**Human plasma lipids before and after a gamma-linolenic acid-rich or control fat meal**

Healthy adults ate, on separate days in a blinded crossover design, a test meal made with either borage oil, which is rich in gamma-linolenic acid (GLA, 18:3n-6), or a control fat blend of corn, safflower, sunflower and olive oils. Blood plasma was taken before the meal and 2 and 4 hours afterwards. Lipids were extracted and measured by reversed-phase LC-MS in positive mode, with internal standards used to estimate concentrations. Dietary fat reaches the blood mainly as triglycerides packaged in chylomicrons, so plasma triglyceride composition reflects the fatty acids of a recent meal.

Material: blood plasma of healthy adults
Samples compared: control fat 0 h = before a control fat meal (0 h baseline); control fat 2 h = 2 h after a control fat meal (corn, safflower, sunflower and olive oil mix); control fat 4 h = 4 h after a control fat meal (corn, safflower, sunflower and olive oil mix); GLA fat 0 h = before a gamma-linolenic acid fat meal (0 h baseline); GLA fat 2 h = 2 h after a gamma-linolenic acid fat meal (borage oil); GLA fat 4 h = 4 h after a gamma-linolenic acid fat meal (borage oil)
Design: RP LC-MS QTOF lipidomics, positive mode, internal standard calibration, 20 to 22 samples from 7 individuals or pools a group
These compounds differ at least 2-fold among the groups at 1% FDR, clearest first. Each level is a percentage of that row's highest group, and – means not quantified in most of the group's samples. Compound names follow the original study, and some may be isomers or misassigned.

TG 54:8: control fat 0 h = 1, control fat 2 h = 2, control fat 4 h = 2, GLA fat 0 h = 1, GLA fat 2 h = 100, GLA fat 4 h = 86; TG 60:4: control fat 0 h = 4, control fat 2 h = 15, control fat 4 h = 10, GLA fat 0 h = 5, GLA fat 2 h = 100, GLA fat 4 h = 79; TG 58:4: control fat 0 h = 5, control fat 2 h = 11, control fat 4 h = 8, GLA fat 0 h = 6, GLA fat 2 h = 100, GLA fat 4 h = 74; TG 48:4: control fat 0 h = 2, control fat 2 h = 81, control fat 4 h = 56, GLA fat 0 h = 3, GLA fat 2 h = 100, GLA fat 4 h = 89; TG 46:3: control fat 0 h = 2, control fat 2 h = 57, control fat 4 h = 37, GLA fat 0 h = 4, GLA fat 2 h = 100, GLA fat 4 h = 89; TG 44:2: control fat 0 h = 3, control fat 2 h = 100, control fat 4 h = 66, GLA fat 0 h = 3, GLA fat 2 h = 82, GLA fat 4 h = 64; TG 40:0: control fat 0 h = 5, control fat 2 h = 100, control fat 4 h = 51, GLA fat 0 h = 4, GLA fat 2 h = 82, GLA fat 4 h = 48; TG 42:1: control fat 0 h = 2, control fat 2 h = 100, control fat 4 h = 46, GLA fat 0 h = 3, GLA fat 2 h = 52, GLA fat 4 h = 31; TG 58:3: control fat 0 h = 8, control fat 2 h = 41, control fat 4 h = 26, GLA fat 0 h = 7, GLA fat 2 h = 100, GLA fat 4 h = 71; TG 60:6: control fat 0 h = 7, control fat 2 h = 9, control fat 4 h = 6, GLA fat 0 h = 7, GLA fat 2 h = 100, GLA fat 4 h = 76; TG 60:5: control fat 0 h = 7, control fat 2 h = 12, control fat 4 h = 10, GLA fat 0 h = 8, GLA fat 2 h = 100, GLA fat 4 h = 68; TG 58:5: control fat 0 h = 14, control fat 2 h = 17, control fat 4 h = 17, GLA fat 0 h = 12, GLA fat 2 h = 100, GLA fat 4 h = 80; TG 60:3: control fat 0 h = 9, control fat 2 h = 42, control fat 4 h = 33, GLA fat 0 h = 10, GLA fat 2 h = 100, GLA fat 4 h = 74; TG 46:2: control fat 0 h = 6, control fat 2 h = 100, control fat 4 h = 65, GLA fat 0 h = 6, GLA fat 2 h = 82, GLA fat 4 h = 68; TG 54:7: control fat 0 h = 8, control fat 2 h = 18, control fat 4 h = 13, GLA fat 0 h = 8, GLA fat 2 h = 100, GLA fat 4 h = 84; TG 48:3: control fat 0 h = 5, control fat 2 h = 100, control fat 4 h = 64, GLA fat 0 h = 7, GLA fat 2 h = 61, GLA fat 4 h = 55; TG 44:1: control fat 0 h = 4, control fat 2 h = 100, control fat 4 h = 64, GLA fat 0 h = 7, GLA fat 2 h = 62, GLA fat 4 h = 49; TG 42:0: control fat 0 h = 8, control fat 2 h = 100, control fat 4 h = 52, GLA fat 0 h = 7, GLA fat 2 h = 84, GLA fat 4 h = 57; TG 50:5: control fat 0 h = 8, control fat 2 h = 19, control fat 4 h = 13, GLA fat 0 h = 7, GLA fat 2 h = 86, GLA fat 4 h = 100; TG 52:6: control fat 0 h = 8, control fat 2 h = 13, control fat 4 h = 12, GLA fat 0 h = 9, GLA fat 2 h = 96, GLA fat 4 h = 100; TG 46:1: control fat 0 h = 7, control fat 2 h = 100, control fat 4 h = 70, GLA fat 0 h = 8, GLA fat 2 h = 57, GLA fat 4 h = 47; TG 52:5: control fat 0 h = 11, control fat 2 h = 21, control fat 4 h = 16, GLA fat 0 h = 11, GLA fat 2 h = 86, GLA fat 4 h = 100; TG 56:2: control fat 0 h = 15, control fat 2 h = 77, control fat 4 h = 50, GLA fat 0 h = 16, GLA fat 2 h = 100, GLA fat 4 h = 76; TG 44:0: control fat 0 h = 10, control fat 2 h = 100, control fat 4 h = 56, GLA fat 0 h = 12, GLA fat 2 h = 88, GLA fat 4 h = 64; TG 58:2: control fat 0 h = 18, control fat 2 h = 69, control fat 4 h = 52, GLA fat 0 h = 17, GLA fat 2 h = 100, GLA fat 4 h = 74; TG 56:3: control fat 0 h = 19, control fat 2 h = 54, control fat 4 h = 37, GLA fat 0 h = 17, GLA fat 2 h = 100, GLA fat 4 h = 83; TG 56:9: control fat 0 h = 13, control fat 2 h = 21, control fat 4 h = 22, GLA fat 0 h = 19, GLA fat 2 h = 79, GLA fat 4 h = 100.
LPC 18:3: control fat 0 h = 27, control fat 2 h = 27, control fat 4 h = 27, GLA fat 0 h = 27, GLA fat 2 h = 60, GLA fat 4 h = 100; TG 56:4: control fat 0 h = 22, control fat 2 h = 43, control fat 4 h = 40, GLA fat 0 h = 24, GLA fat 2 h = 100, GLA fat 4 h = 85; TG 62:3: control fat 0 h = 16, control fat 2 h = 29, control fat 4 h = 24, GLA fat 0 h = 16, GLA fat 2 h = 100, GLA fat 4 h = 80; TG 56:1: control fat 0 h = 24, control fat 2 h = 100, control fat 4 h = 68, GLA fat 0 h = 24, GLA fat 2 h = 88, GLA fat 4 h = 65; TG 54:6: control fat 0 h = 19, control fat 2 h = 59, control fat 4 h = 43, GLA fat 0 h = 19, GLA fat 2 h = 100, GLA fat 4 h = 94; TG 60:2: control fat 0 h = 29, control fat 2 h = 96, control fat 4 h = 70, GLA fat 0 h = 28, GLA fat 2 h = 100, GLA fat 4 h = 74; TG 54:4: control fat 0 h = 28, control fat 2 h = 100, control fat 4 h = 80, GLA fat 0 h = 29, GLA fat 2 h = 59, GLA fat 4 h = 58; TG 58:6: control fat 0 h = 32, control fat 2 h = 37, control fat 4 h = 38, GLA fat 0 h = 35, GLA fat 2 h = 100, GLA fat 4 h = 91; TG 58:1: control fat 0 h = 33, control fat 2 h = 100, control fat 4 h = 78, GLA fat 0 h = 30, GLA fat 2 h = 74, GLA fat 4 h = 57; TG 54:5: control fat 0 h = 32, control fat 2 h = 100, control fat 4 h = 76, GLA fat 0 h = 31, GLA fat 2 h = 73, GLA fat 4 h = 75; TG 62:2: control fat 0 h = 34, control fat 2 h = 73, control fat 4 h = 51, GLA fat 0 h = 34, GLA fat 2 h = 100, GLA fat 4 h = 80; LPE 18:2: control fat 0 h = 46, control fat 2 h = 96, control fat 4 h = 87, GLA fat 0 h = 50, GLA fat 2 h = 100, GLA fat 4 h = 92; TG 60:1: control fat 0 h = 36, control fat 2 h = 100, control fat 4 h = 63, GLA fat 0 h = 39, GLA fat 2 h = 70, GLA fat 4 h = 59; TG 54:3: control fat 0 h = 41, control fat 2 h = 100, control fat 4 h = 78, GLA fat 0 h = 41, GLA fat 2 h = 72, GLA fat 4 h = 59; TG 59:2: control fat 0 h = 41, control fat 2 h = 100, control fat 4 h = 81, GLA fat 0 h = 44, GLA fat 2 h = 78, GLA fat 4 h = 58.

Highly unsaturated triglycerides such as TG 54:8, TG 54:7, TG 52:5 and TG 50:5 rise sharply only after the borage-oil meal, consistent with GLA being incorporated into newly absorbed triglycerides, and LPC 18:3 also peaks 4 hours after that meal. Shorter, more saturated triglycerides such as TG 40:0, TG 42:1 and TG 44:2 rise after both meals and peak 2 hours after the control meal. The rise after both meals points to a general postprandial response, though it is larger after the control meal. Lipids are given as sum compositions, so 18:3 from GLA cannot be told apart from alpha-linolenic acid. The 20 to 22 replicates per group are repeated test days from the same 7 individuals, not independent subjects.